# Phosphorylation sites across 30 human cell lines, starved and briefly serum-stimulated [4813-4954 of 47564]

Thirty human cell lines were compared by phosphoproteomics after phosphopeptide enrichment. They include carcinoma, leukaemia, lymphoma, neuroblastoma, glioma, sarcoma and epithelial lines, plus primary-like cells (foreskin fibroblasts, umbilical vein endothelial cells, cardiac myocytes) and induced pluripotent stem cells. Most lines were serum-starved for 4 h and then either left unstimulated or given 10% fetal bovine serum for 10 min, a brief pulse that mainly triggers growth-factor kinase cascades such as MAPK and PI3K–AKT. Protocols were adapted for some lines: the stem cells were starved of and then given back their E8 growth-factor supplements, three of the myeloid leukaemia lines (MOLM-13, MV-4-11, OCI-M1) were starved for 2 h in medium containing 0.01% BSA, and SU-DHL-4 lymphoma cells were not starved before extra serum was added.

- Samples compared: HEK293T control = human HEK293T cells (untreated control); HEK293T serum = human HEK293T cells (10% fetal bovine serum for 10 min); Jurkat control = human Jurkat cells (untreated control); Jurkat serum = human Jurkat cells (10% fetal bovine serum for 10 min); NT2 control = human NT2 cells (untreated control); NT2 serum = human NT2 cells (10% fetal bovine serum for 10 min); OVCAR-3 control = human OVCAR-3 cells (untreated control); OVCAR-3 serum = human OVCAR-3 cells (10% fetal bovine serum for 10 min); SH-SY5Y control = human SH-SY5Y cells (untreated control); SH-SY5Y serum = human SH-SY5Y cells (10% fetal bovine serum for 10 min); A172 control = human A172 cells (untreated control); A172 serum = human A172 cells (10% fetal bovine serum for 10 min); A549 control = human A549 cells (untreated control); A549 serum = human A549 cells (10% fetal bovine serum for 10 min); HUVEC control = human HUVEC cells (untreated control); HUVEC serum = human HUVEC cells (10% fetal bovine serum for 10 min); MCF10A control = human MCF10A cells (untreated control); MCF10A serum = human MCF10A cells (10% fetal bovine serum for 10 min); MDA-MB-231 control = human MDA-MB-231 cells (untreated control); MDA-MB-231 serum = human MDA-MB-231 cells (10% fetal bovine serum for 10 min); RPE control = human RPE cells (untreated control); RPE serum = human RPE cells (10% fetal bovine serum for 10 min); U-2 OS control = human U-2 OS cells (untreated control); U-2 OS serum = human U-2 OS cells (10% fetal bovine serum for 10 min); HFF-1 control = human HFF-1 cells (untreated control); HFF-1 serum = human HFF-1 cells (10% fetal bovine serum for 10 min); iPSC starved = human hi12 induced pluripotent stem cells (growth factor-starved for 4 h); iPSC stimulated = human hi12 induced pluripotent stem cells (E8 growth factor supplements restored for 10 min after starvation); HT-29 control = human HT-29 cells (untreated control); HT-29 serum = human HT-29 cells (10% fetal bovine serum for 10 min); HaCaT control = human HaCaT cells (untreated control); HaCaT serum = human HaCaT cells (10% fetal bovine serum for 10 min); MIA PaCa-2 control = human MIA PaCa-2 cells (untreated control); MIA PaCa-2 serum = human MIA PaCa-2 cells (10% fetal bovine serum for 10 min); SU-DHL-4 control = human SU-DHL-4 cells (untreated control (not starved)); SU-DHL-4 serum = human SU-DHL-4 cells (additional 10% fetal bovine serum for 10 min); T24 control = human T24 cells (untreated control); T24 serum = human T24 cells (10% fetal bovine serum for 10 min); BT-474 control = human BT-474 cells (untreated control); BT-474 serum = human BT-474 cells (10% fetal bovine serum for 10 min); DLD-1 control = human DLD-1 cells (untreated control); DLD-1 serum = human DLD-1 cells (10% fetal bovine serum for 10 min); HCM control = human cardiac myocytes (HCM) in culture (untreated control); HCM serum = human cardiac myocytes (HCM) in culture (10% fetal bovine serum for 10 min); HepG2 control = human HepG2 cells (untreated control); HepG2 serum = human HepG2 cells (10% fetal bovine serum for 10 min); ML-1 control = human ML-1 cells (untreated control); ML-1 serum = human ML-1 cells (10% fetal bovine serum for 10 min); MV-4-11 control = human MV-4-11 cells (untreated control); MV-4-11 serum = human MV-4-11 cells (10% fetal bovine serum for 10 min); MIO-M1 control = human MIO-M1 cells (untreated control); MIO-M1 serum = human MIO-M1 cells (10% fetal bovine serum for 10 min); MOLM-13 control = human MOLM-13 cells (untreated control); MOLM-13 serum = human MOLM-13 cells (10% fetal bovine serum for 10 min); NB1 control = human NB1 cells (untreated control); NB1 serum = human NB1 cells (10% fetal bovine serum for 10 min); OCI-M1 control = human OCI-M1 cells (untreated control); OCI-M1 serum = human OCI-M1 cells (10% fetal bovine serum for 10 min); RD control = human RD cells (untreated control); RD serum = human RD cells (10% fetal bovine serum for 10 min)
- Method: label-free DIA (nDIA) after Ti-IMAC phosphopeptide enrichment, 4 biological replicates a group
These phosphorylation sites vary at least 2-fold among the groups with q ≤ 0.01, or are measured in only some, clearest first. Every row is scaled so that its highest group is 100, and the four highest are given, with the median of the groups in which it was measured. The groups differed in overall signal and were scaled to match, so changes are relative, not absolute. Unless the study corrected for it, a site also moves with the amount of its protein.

- FAT4 S4655 (Protocadherin Fat 4) [Q6V0I7]	HFF-1 control (100), MIO-M1 control (65), HUVEC serum (35), HUVEC control (34), median of 28 (3)
- HIVEP1 S2682 (Zinc finger protein 40) [P15822]	T24 control (100), A172 control (81), SU-DHL-4 control (79), MIA PaCa-2 control (69), median of 56 (17)
- ZNF608 S964 (Zinc finger protein 608) [Q9ULD9]	SU-DHL-4 control (100), SU-DHL-4 serum (90), NT2 control (75), U-2 OS control (68), median of 46 (17)
- ZC3H13 S873 (Zinc finger CCCH domain-containing protein 13) [Q5T200]	SH-SY5Y control (100), SH-SY5Y serum (96), T24 control (77), HUVEC control (73), median of 48 (20)
- WWC2 S262 (Protein WWC2) [Q6AWC2]	HUVEC control (100), A172 control (91), HUVEC serum (86), HFF-1 control (84), median of 46 (10)
- ZNF830 S225 (Zinc finger protein 830) [Q96NB3]	MIO-M1 serum (100), HT-29 serum (74), HaCaT serum (70), RPE serum (63), median of 42 (11)
- NASP S662 (Nuclear autoantigenic sperm protein) [P49321]	NT2 control (100), RD control (88), RD serum (73), NT2 serum (62), median of 48 (28)
- TMEM209 S131 (Transmembrane protein 209) [Q96SK2]	MOLM-13 serum (100), HT-29 serum (77), HT-29 control (72), HepG2 serum (68), median of 46 (22)
- SPTBN2 S2171 (Spectrin beta chain, non-erythrocytic 2) [O15020]	SH-SY5Y serum (100), SH-SY5Y control (84), OVCAR-3 serum (46), BT-474 serum (37), median of 46 (10)
- ZEB1 S322 (Zinc finger E-box-binding homeobox 1) [P37275]	NB1 serum (100), NB1 control (95), SH-SY5Y control (78), RD control (78), median of 42 (40)
- TOM1L2 T177 (TOM1-like protein 2) [Q6ZVM7]	HaCaT serum (100), HCM control (36), HFF-1 serum (30), HaCaT control (29), median of 34 (5)
- TSC1 S1100 (Hamartin) [Q92574]	HFF-1 serum (100), HCM serum (97), U-2 OS serum (96), HCM control (95), median of 46 (39)
- IFI16 S106 (Gamma-interferon-inducible protein 16) [Q16666]	MCF10A control (100), MCF10A serum (82), HCM serum (79), HaCaT control (76), median of 46 (23)
- CFL1 S8 (Cofilin-1) [P23528]	HFF-1 control (100), HFF-1 serum (95), A172 control (46), A172 serum (42), median of 38 (10)
- SRRM2 S2706 (Serine/arginine repetitive matrix protein 2) [Q9UQ35]	SU-DHL-4 serum (100), SU-DHL-4 control (83), HaCaT control (68), NT2 control (48), median of 48 (2)
- NBEA S1717 (Neurobeachin) [Q8NFP9]	NB1 serum (100), SH-SY5Y serum (59), NB1 control (48), BT-474 serum (40), median of 32 (7)
- LRRFIP1 S714 (Leucine-rich repeat flightless-interacting protein 1) [Q32MZ4]	MIA PaCa-2 control (100), MIA PaCa-2 serum (99), T24 control (85), T24 serum (78), median of 58 (11)
- TJP3 S319 (Tight junction protein ZO-3) [O95049]	HT-29 serum (100), HT-29 control (92), BT-474 serum (71), BT-474 control (67), median of 24 (3)
- TGS1 S96 (Trimethylguanosine synthase) [Q96RS0]	MOLM-13 control (100), MOLM-13 serum (56), OCI-M1 control (52), T24 control (42), median of 44 (3)
- NET1 S100 (Neuroepithelial cell-transforming gene 1 protein) [Q7Z628]	BT-474 control (100), BT-474 serum (67), HEK293T serum (34), HEK293T control (34), median of 58 (6)
- MICALL1 S484 (MICAL-like protein 1) [Q8N3F8]	HEK293T control (100), A172 control (84), HaCaT control (71), HFF-1 control (57), median of 56 (10)
- NDRG1 S336 (Protein NDRG1) [Q92597]	HCM control (100), HCM serum (74), MCF10A control (72), HT-29 control (52), median of 42 (16)
- ARID3B S356 (AT-rich interactive domain-containing protein 3B) [Q8IVW6]	iPSC starved (100), iPSC stimulated (85), NT2 control (59), NT2 serum (35), median of 18 (3)
- EPS8 S574 (Epidermal growth factor receptor kinase substrate 8) [Q12929]	HCM serum (100), HCM control (57), HT-29 serum (42), OCI-M1 control (39), median of 52 (4)
- PPFIBP2 T424 (Liprin-beta-2) [Q8ND30]	BT-474 control (100), BT-474 serum (86), DLD-1 control (31), HepG2 control (16), median of 28 (2)
- PARD3B S749 (Partitioning defective 3 homolog B) [Q8TEW8]	HFF-1 serum (100), HFF-1 control (96), OVCAR-3 control (33), OVCAR-3 serum (31), median of 30 (3)
- SHROOM3 S242 (Protein Shroom3) [Q8TF72]	DLD-1 serum (100), BT-474 serum (77), DLD-1 control (60), OVCAR-3 serum (57), median of 48 (23)
- ARHGEF18 S1299 (Rho guanine nucleotide exchange factor 18) [Q6ZSZ5]	HaCaT control (100), HFF-1 control (97), MDA-MB-231 control (65), A549 control (52), median of 52 (13)
- POLE S1940 (DNA polymerase epsilon catalytic subunit A) [Q07864]	SU-DHL-4 control (100), SU-DHL-4 serum (90), RD control (59), RD serum (58), median of 54 (17)
- ACACA S29 (Acetyl-CoA carboxylase 1) [Q13085]	iPSC stimulated (100), A172 serum (70), A172 control (62), A549 control (58), median of 58 (15)
- FBF1 S403 (Fas-binding factor 1) [Q8TES7]	HaCaT control (100), HEK293T control (90), T24 control (60), SH-SY5Y control (54), median of 44 (18)
- SEC14L1 S578 (SEC14-like protein 1) [Q92503]	MCF10A control (100), MDA-MB-231 serum (86), ML-1 serum (82), MIA PaCa-2 serum (74), median of 36 (14)
- TRERF1 S491 (Transcriptional-regulating factor 1) [Q96PN7]	MIA PaCa-2 serum (100), MIA PaCa-2 control (91), HaCaT control (84), SU-DHL-4 control (64), median of 38 (6)
- MAP2K7 T42 (Dual specificity mitogen-activated protein kinase kinase 7) [O14733]	NT2 serum (100), HepG2 control (59), NT2 control (55), HT-29 control (53), median of 50 (20)
- DLGAP5 S662 (Disks large-associated protein 5) [Q15398]	iPSC stimulated (100), iPSC starved (99), MDA-MB-231 serum (86), OVCAR-3 control (80), median of 60 (23)
- NAV3 S1217 (Neuron navigator 3) [Q8IVL0]	MV-4-11 serum (100), MV-4-11 control (89), A172 control (41), MDA-MB-231 control (37), median of 22 (3)
- SNTB1 S234 (Beta-1-syntrophin) [Q13884]	HepG2 serum (100), HCM serum (90), HepG2 control (67), HFF-1 serum (46), median of 30 (3)
- FOXO3B S128 (Forkhead box protein O3B) [A0A2Z4LIS9]	HT-29 control (100), HepG2 control (68), OCI-M1 serum (67), HT-29 serum (64), median of 60 (15)
- IRF2BP2 S423 (Interferon regulatory factor 2-binding protein 2) [Q7Z5L9]	MOLM-13 serum (100), MOLM-13 control (82), MV-4-11 serum (79), MV-4-11 control (74), median of 44 (29)
- RALGAPB S720 (Ral GTPase-activating protein subunit beta) [Q86X10]	HepG2 control (100), HepG2 serum (96), SH-SY5Y serum (90), HT-29 control (59), median of 52 (25)
- SPEG S853 (Striated muscle preferentially expressed protein kinase) [Q15772]	HFF-1 control (100), A172 control (60), RD control (48), RD serum (48), median of 40 (9)
- TXNRD3 S4 (Thioredoxin reductase 3) [Q86VQ6]	HFF-1 control (100), MCF10A control (86), MIA PaCa-2 serum (84), MIA PaCa-2 control (72), median of 50 (33)
- DMXL1 S1908 (DmX-like protein 1) [Q9Y485]	HT-29 serum (100), HT-29 control (83), SU-DHL-4 control (71), SU-DHL-4 serum (66), median of 34 (11)
- CRYAB S76 (Alpha-crystallin B chain) [P02511]	MIO-M1 control (100), MIO-M1 serum (72), OVCAR-3 control (24), OVCAR-3 serum (19), median of 16 (3)
- PDCD5 S57 (Programmed cell death protein 5) [O14737]	OVCAR-3 serum (100), HUVEC serum (87), OVCAR-3 control (69), HUVEC control (52), median of 50 (7)
- MPP1 S57 (55 kDa erythrocyte membrane protein) [Q00013]	RPE control (100), OCI-M1 serum (99), OCI-M1 control (81), HCM control (79), median of 52 (10)
- MAP4K4 S900 (Mitogen-activated protein kinase kinase kinase kinase 4) [O95819]	HCM control (100), HCM serum (63), MCF10A control (54), MIO-M1 serum (46), median of 58 (7)
- CEP170 S667 (Centrosomal protein of 170 kDa) [Q5SW79]	HCM control (100), HCM serum (98), HEK293T control (45), HFF-1 control (44), median of 56 (10)
- CEP135 S1134 (Centrosomal protein of 135 kDa) [Q66GS9]	Jurkat serum (100), HEK293T serum (89), HEK293T control (84), Jurkat control (79), median of 38 (30)
- SBF1 S1229 (Myotubularin-related protein 5) [O95248]	HFF-1 control (100), HUVEC serum (99), HUVEC control (96), RPE control (86), median of 42 (38)
- CAMK2D S330 (Calcium/calmodulin-dependent protein kinase type II subunit delta) [Q13557]	HCM serum (100), HFF-1 serum (61), HCM control (57), RPE serum (37), median of 60 (7)
- EPHA2 S570 (Ephrin type-A receptor 2) [P29317]	RPE control (100), MIO-M1 serum (98), RPE serum (92), MIO-M1 control (83), median of 44 (11)
- FMNL2 S679 (Formin-like protein 2) [Q96PY5]	HepG2 control (100), HepG2 serum (88), MCF10A control (80), MCF10A serum (51), median of 38 (20)
- FLNA S2158 (Filamin-A) [P21333]	MIO-M1 serum (100), MIO-M1 control (52), HFF-1 control (45), HUVEC control (39), median of 50 (4)
- PDLIM5 S360 (PDZ and LIM domain protein 5) [Q96HC4]	HUVEC control (100), HUVEC serum (72), RPE control (63), HCM control (43), median of 60 (11)
- FHIP1B S467 (FHF complex subunit HOOK-interacting protein 1B) [Q8N612]	DLD-1 control (100), T24 control (80), DLD-1 serum (70), BT-474 control (52), median of 58 (18)
- TP53BP2 T389 (Apoptosis-stimulating of p53 protein 2) [Q13625]	A172 serum (100), MCF10A serum (98), RD control (92), HCM control (89), median of 54 (29)
- DDX21 S121 (Nucleolar RNA helicase 2) [Q9NR30]	Jurkat control (100), MIA PaCa-2 serum (85), MIA PaCa-2 control (81), OVCAR-3 serum (47), median of 60 (9)
- PIP5K1C S476 (Phosphatidylinositol 4-phosphate 5-kinase type-1 gamma) [O60331]	HFF-1 control (100), A172 control (48), BT-474 serum (48), BT-474 control (47), median of 38 (4)
- PACS1 S781 (Phosphofurin acidic cluster sorting protein 1) [Q6VY07]	BT-474 serum (100), BT-474 control (95), HCM serum (86), A172 control (73), median of 46 (28)
- MKI67 T2325 (Proliferation marker protein Ki-67) [P46013]	DLD-1 serum (100), HaCaT serum (94), DLD-1 control (93), HaCaT control (87), median of 58 (34)
- ESYT2 S743 (Extended synaptotagmin-2) [A0FGR8]	MOLM-13 serum (100), MV-4-11 serum (99), NB1 serum (92), MV-4-11 control (92), median of 60 (39)
- ESAM S359 (Endothelial cell-selective adhesion molecule) [Q96AP7]	HUVEC serum (100), HUVEC control (82), MDA-MB-231 control (60), MDA-MB-231 serum (32), median of 18 (1)
- TWF1 S143 (Twinfilin-1) [Q12792]	HFF-1 serum (100), OVCAR-3 serum (92), HCM serum (83), U-2 OS serum (75), median of 60 (19)
- PTPN13 S1082 (Tyrosine-protein phosphatase non-receptor type 13) [Q12923]	HFF-1 serum (100), HaCaT serum (79), ML-1 serum (75), ML-1 control (65), median of 44 (7)
- KDM3B S779 (Lysine-specific demethylase 3B) [Q7LBC6]	MV-4-11 serum (100), MV-4-11 control (88), NB1 serum (87), HFF-1 serum (82), median of 58 (13)
- HUWE1 T3152 (E3 ubiquitin-protein ligase HUWE1) [Q7Z6Z7]	HCM control (100), HCM serum (85), MIO-M1 serum (39), BT-474 control (31), median of 54 (6)
- MICAL3 S1371 ([F-actin]-monooxygenase MICAL3) [Q7RTP6]	NB1 control (100), NB1 serum (68), OVCAR-3 control (38), T24 control (32), median of 60 (14)
- GPRIN1 S104 (G protein-regulated inducer of neurite outgrowth 1) [Q7Z2K8]	NB1 control (100), SH-SY5Y control (88), SH-SY5Y serum (87), NB1 serum (40), median of 42 (6)
- MORC3 S503 (MORC family CW-type zinc finger protein 3) [Q14149]	OCI-M1 serum (100), OCI-M1 control (94), MV-4-11 control (53), MV-4-11 serum (48), median of 44 (19)
- SLC3A2 S129 (Amino acid transporter heavy chain SLC3A2) [P08195]	iPSC starved (100), iPSC stimulated (68), A549 serum (52), A549 control (50), median of 36 (2)
- RIMS1 S881 (Regulating synaptic membrane exocytosis protein 1) [Q86UR5]	RPE control (100), OVCAR-3 control (85), RPE serum (77), T24 control (76), median of 18 (45)
- ANP32A S27 (Acidic leucine-rich nuclear phosphoprotein 32 family member A) [P39687]	HaCaT serum (100), SU-DHL-4 serum (71), SH-SY5Y serum (53), SU-DHL-4 control (52), median of 58 (10)
- RALBP1 S645 (RalA-binding protein 1) [Q15311]	HaCaT control (100), HaCaT serum (71), HFF-1 control (50), SU-DHL-4 control (50), median of 58 (8)
- ARHGEF17 T1991 (Rho guanine nucleotide exchange factor 17) [Q96PE2]	MIO-M1 control (100), HFF-1 control (78), HCM control (68), HFF-1 serum (52), median of 48 (16)
- BAG2 S31 (BAG family molecular chaperone regulator 2) [O95816]	OCI-M1 serum (100), OCI-M1 control (93), HFF-1 serum (66), HFF-1 control (66), median of 44 (5)
- DHX36 S283 (ATP-dependent DNA/RNA helicase DHX36) [Q9H2U1]	OVCAR-3 serum (100), OVCAR-3 control (85), NT2 serum (40), NT2 control (39), median of 46 (6)
- IQGAP2 S1358 (Ras GTPase-activating-like protein IQGAP2) [Q13576]	HepG2 serum (100), HepG2 control (86), NB1 serum (33), iPSC starved (30), median of 28 (11)
- MYO18A S145 (Unconventional myosin-XVIIIa) [Q92614]	HT-29 control (100), HT-29 serum (85), A549 control (40), MIA PaCa-2 control (31), median of 58 (5)
- H1-5 T11 (Histone H1.5) [P16401]	HaCaT serum (100), T24 serum (87), HaCaT control (85), T24 control (82), median of 52 (37)
- LZTS1 S50 (Leucine zipper putative tumor suppressor 1) [Q9Y250]	NB1 serum (100), HCM serum (46), MIO-M1 serum (42), ML-1 serum (39), median of 26 (18)
- SUV39H2 S388 (Histone-lysine N-methyltransferase SUV39H2) [Q9H5I1]	Jurkat control (100), Jurkat serum (93), SU-DHL-4 control (75), SU-DHL-4 serum (72), median of 58 (14)
- MTMR9 S548 (Myotubularin-related protein 9) [Q96QG7]	A172 serum (100), A172 control (92), HUVEC serum (49), MOLM-13 serum (41), median of 50 (16)
- SPEN S623 (Msx2-interacting protein) [Q96T58]	SU-DHL-4 serum (100), SU-DHL-4 control (56), T24 serum (34), MIA PaCa-2 serum (29), median of 50 (5)
- TNS3 T692 (Tensin-3) [Q68CZ2]	HepG2 serum (100), RPE control (96), RPE serum (89), MIA PaCa-2 serum (67), median of 38 (21)
- ATG16L1 S70 (Autophagy-related protein 16-1) [Q676U5]	MDA-MB-231 serum (100), RD serum (72), MDA-MB-231 control (68), OCI-M1 control (67), median of 54 (17)
- CBX8 S311 (Chromobox protein homolog 8) [Q9HC52]	SU-DHL-4 control (100), SU-DHL-4 serum (94), A549 serum (79), A549 control (76), median of 50 (40)
- FLNA S2510 (Filamin-A) [P21333]	MIO-M1 control (100), MIO-M1 serum (85), A172 control (32), A172 serum (24), median of 40 (9)
- ORC1 T230 (Origin recognition complex subunit 1) [Q13415]	MOLM-13 control (100), DLD-1 control (99), OCI-M1 control (90), DLD-1 serum (82), median of 38 (13)
- ARID1B S1952 (AT-rich interactive domain-containing protein 1B) [Q8NFD5]	HCM serum (100), HFF-1 serum (95), RPE serum (84), U-2 OS serum (74), median of 28 (3)
- AHNAK S3112 (Neuroblast differentiation-associated protein AHNAK) [Q09666]	MIO-M1 control (100), MIO-M1 serum (91), HCM control (66), HFF-1 control (61), median of 40 (13)
- NDE1 S306 (Nuclear distribution protein nudE homolog 1) [Q9NXR1]	MIO-M1 serum (100), ML-1 serum (85), MIA PaCa-2 serum (76), MCF10A control (73), median of 44 (29)
- KIAA1328 S229 (Protein hinderin) [Q86T90]	MIO-M1 control (100), MIO-M1 serum (94), RPE serum (75), RPE control (63), median of 44 (13)
- PLEKHA7 S903 (Pleckstrin homology domain-containing family A member 7) [Q6IQ23]	HaCaT control (100), HaCaT serum (97), HT-29 serum (92), HT-29 control (83), median of 44 (15)
- SETD2 S708 (Histone-lysine N-methyltransferase SETD2) [Q9BYW2]	OCI-M1 serum (100), OCI-M1 control (97), MV-4-11 control (92), MV-4-11 serum (92), median of 58 (12)
- EHBP1L1 S1257 (EH domain-binding protein 1-like protein 1) [Q8N3D4]	HaCaT serum (100), HCM serum (63), HFF-1 control (57), HFF-1 serum (55), median of 60 (16)
- APBB2 S334 (Amyloid beta precursor protein binding family B member 2) [Q92870]	MCF10A control (100), HUVEC control (87), ML-1 control (67), ML-1 serum (65), median of 48 (9)
- PDCD4 S323 (Programmed cell death protein 4) [Q53EL6]	HT-29 control (100), HFF-1 serum (99), HCM control (87), HaCaT serum (86), median of 44 (14)
- IRS2 S594 (Insulin receptor substrate 2) [Q9Y4H2]	HFF-1 serum (100), ML-1 serum (83), ML-1 control (79), RPE serum (69), median of 56 (14)
- KIF2C S175 (Kinesin-like protein KIF2C) [Q99661]	U-2 OS control (100), U-2 OS serum (52), MDA-MB-231 serum (42), MOLM-13 serum (39), median of 44 (14)
- TP53BP1 T1609 (TP53-binding protein 1) [Q12888]	ML-1 serum (100), MIO-M1 serum (94), RD serum (81), U-2 OS serum (73), median of 52 (25)
- ZC3H12C S612 (Probable ribonuclease ZC3H12C) [Q9C0D7]	MCF10A control (100), MCF10A serum (87), MDA-MB-231 serum (48), RPE serum (30), median of 52 (6)
- PPME1 S243 (Protein phosphatase methylesterase 1) [Q9Y570]	T24 serum (100), T24 control (86), MIA PaCa-2 control (62), MIA PaCa-2 serum (62), median of 30 (16)
- YAP1 T143 (Transcriptional coactivator YAP1) [P46937]	HCM serum (100), HCM control (98), HFF-1 control (78), HFF-1 serum (68), median of 38 (19)
- PITPNM2 S1277 (Membrane-associated phosphatidylinositol transfer protein 2) [Q9BZ72]	RPE serum (100), HCM control (49), HCM serum (47), ML-1 serum (44), median of 52 (9)
- VAMP5 T50 (Vesicle-associated membrane protein 5) [O95183]	HFF-1 control (100), HFF-1 serum (97), HUVEC serum (54), HUVEC control (51), median of 20 (5)
- NUP210 S1874 (Nuclear pore membrane glycoprotein 210) [Q8TEM1]	NB1 serum (100), MV-4-11 serum (97), NB1 control (94), MV-4-11 control (93), median of 52 (19)
- RPS6KC1 S427 (Ribosomal protein S6 kinase delta-1) [Q96S38]	A172 serum (100), A172 control (97), HUVEC serum (40), NB1 serum (39), median of 56 (17)
- FHIP1B S897 (FHF complex subunit HOOK-interacting protein 1B) [Q8N612]	HFF-1 control (100), HUVEC control (91), HaCaT control (72), HT-29 control (67), median of 60 (15)
- NACA S1181 (Nascent polypeptide-associated complex subunit alpha, muscle-specific form) [E9PAV3]	RD serum (100), RD control (100), NB1 serum (22), NB1 control (21), median of 42 (<1)
- WWC1 S899 (Protein KIBRA) [Q8IX03]	A549 serum (100), A549 control (91), BT-474 serum (75), HT-29 serum (74), median of 44 (6)
- C1orf174 S189 (UPF0688 protein C1orf174) [Q8IYL3]	U-2 OS serum (100), U-2 OS control (70), iPSC stimulated (57), NT2 serum (53), median of 58 (22)
- MIDEAS T704 (Mitotic deacetylase-associated SANT domain protein) [Q6PJG2]	Jurkat serum (100), Jurkat control (82), HUVEC serum (73), U-2 OS control (70), median of 58 (35)
- ILK T172 (Scaffold protein ILK) [Q13418]	HFF-1 control (100), HFF-1 serum (62), T24 control (39), RPE control (30), median of 40 (5)
- ANAPC1 S51 (Anaphase-promoting complex subunit 1) [Q9H1A4]	OCI-M1 control (100), OCI-M1 serum (92), MOLM-13 control (85), iPSC starved (84), median of 58 (31)
- BCOR S336 (BCL-6 corepressor) [Q6W2J9]	MV-4-11 serum (100), SH-SY5Y control (88), MV-4-11 control (86), HEK293T control (71), median of 54 (11)
- IQCE S590 (IQ domain-containing protein E) [Q6IPM2]	RPE control (100), HFF-1 control (99), HaCaT control (83), HaCaT serum (71), median of 54 (19)
- SPTBN1 T2187 (Spectrin beta chain, non-erythrocytic 1) [Q01082]	HCM control (100), HCM serum (82), RPE serum (36), ML-1 control (34), median of 56 (16)
- KAT7 S111 (Histone acetyltransferase KAT7) [O95251]	NT2 serum (100), Jurkat serum (86), Jurkat control (84), BT-474 serum (83), median of 58 (24)
- CAVIN1 Y308 (Caveolae-associated protein 1) [Q6NZI2]	HFF-1 control (100), HFF-1 serum (95), HCM control (42), HCM serum (40), median of 34 (7)
- LIMCH1 S681 (LIM and calponin homology domains-containing protein 1) [Q9UPQ0]	NB1 serum (100), NB1 control (100), RD control (65), RD serum (55), median of 42 (14)
- SYNJ1 S1421 (Synaptojanin-1) [O43426]	HCM serum (100), MIO-M1 serum (35), HCM control (33), HFF-1 serum (29), median of 38 (3)
- MCM6 S413 (DNA replication licensing factor MCM6) [Q14566]	SU-DHL-4 control (100), SU-DHL-4 serum (99), MOLM-13 control (41), OCI-M1 control (40), median of 42 (6)
- ZNF740 S44 (Zinc finger protein 740) [Q8NDX6]	HT-29 serum (100), HT-29 control (89), HaCaT control (82), T24 control (71), median of 24 (10)
- SPECC1L S277 (Cytospin-A) [Q69YQ0]	HCM serum (100), HFF-1 serum (76), MIO-M1 serum (63), HUVEC serum (62), median of 28 (9)
- NR3C2 S283 (Mineralocorticoid receptor) [P08235]	ML-1 serum (100), HUVEC serum (87), ML-1 control (70), HUVEC control (69), median of 26 (5)
- SLC39A6 S478 (Zinc transporter ZIP6) [Q13433]	MIA PaCa-2 serum (100), OVCAR-3 serum (94), MIA PaCa-2 control (91), OVCAR-3 control (64), median of 34 (5)
- TRIP13 S291 (Pachytene checkpoint protein 2 homolog) [Q15645]	SU-DHL-4 control (100), SU-DHL-4 serum (81), T24 control (31), MCF10A control (20), median of 54 (6)
- KIAA0930 S289 (Uncharacterized protein KIAA0930) [Q6ICG6]	SH-SY5Y serum (100), SH-SY5Y control (99), NT2 control (79), HEK293T control (75), median of 42 (41)
- CEP350 S939 (Centrosome-associated protein 350) [Q5VT06]	SU-DHL-4 control (100), HaCaT control (92), HepG2 serum (76), HepG2 control (70), median of 36 (7)
- SIPA1L1 S1087 (Signal-induced proliferation-associated 1-like protein 1) [O43166]	HFF-1 control (100), U-2 OS control (47), HCM control (39), HT-29 control (27), median of 52 (6)
- EIF4G1 S1124 (Eukaryotic translation initiation factor 4 gamma 1) [Q04637]	OVCAR-3 control (100), OVCAR-3 serum (68), ML-1 serum (33), HT-29 control (33), median of 50 (8)
- PTPN12 S571 (Tyrosine-protein phosphatase non-receptor type 12) [Q05209]	HUVEC control (100), HUVEC serum (92), A549 control (89), A549 serum (78), median of 56 (25)
- AMOTL1 S295 (Angiomotin-like protein 1) [Q8IY63]	HaCaT control (100), HaCaT serum (67), BT-474 serum (34), BT-474 control (30), median of 28 (11)
- PLCH1 S1131 (1-phosphatidylinositol 4,5-bisphosphate phosphodiesterase eta-1) [Q4KWH8]	BT-474 control (100), NT2 control (81), BT-474 serum (76), NT2 serum (45), median of 20 (9)
- AFDN S1318 (Afadin) [P55196]	HepG2 serum (100), HepG2 control (99), MCF10A control (87), U-2 OS control (81), median of 42 (20)
- KIF15 S1141 (Kinesin-like protein KIF15) [Q9NS87]	U-2 OS serum (100), RD serum (61), MDA-MB-231 serum (60), HCM serum (59), median of 56 (13)
- ZNF687 S1118 (Zinc finger protein 687) [Q8N1G0]	MCF10A serum (100), A172 serum (72), T24 serum (60), MIA PaCa-2 serum (52), median of 58 (18)
- SOX13 S310 (Transcription factor SOX-13) [Q9UN79]	BT-474 control (100), BT-474 serum (87), NT2 control (74), NT2 serum (61), median of 28 (28)
- PDPK1 T513 (3-phosphoinositide-dependent protein kinase 1) [O15530]	HFF-1 control (100), HFF-1 serum (81), ML-1 control (59), ML-1 serum (47), median of 52 (18)
- CENPF S834 (Centromere protein F) [P49454]	MIO-M1 serum (100), MIO-M1 control (28), U-2 OS serum (26), HepG2 control (24), median of 50 (10)
- ICE1 S1891 (Little elongation complex subunit 1) [Q9Y2F5]	A549 control (100), NT2 control (96), A549 serum (91), Jurkat control (88), median of 60 (36)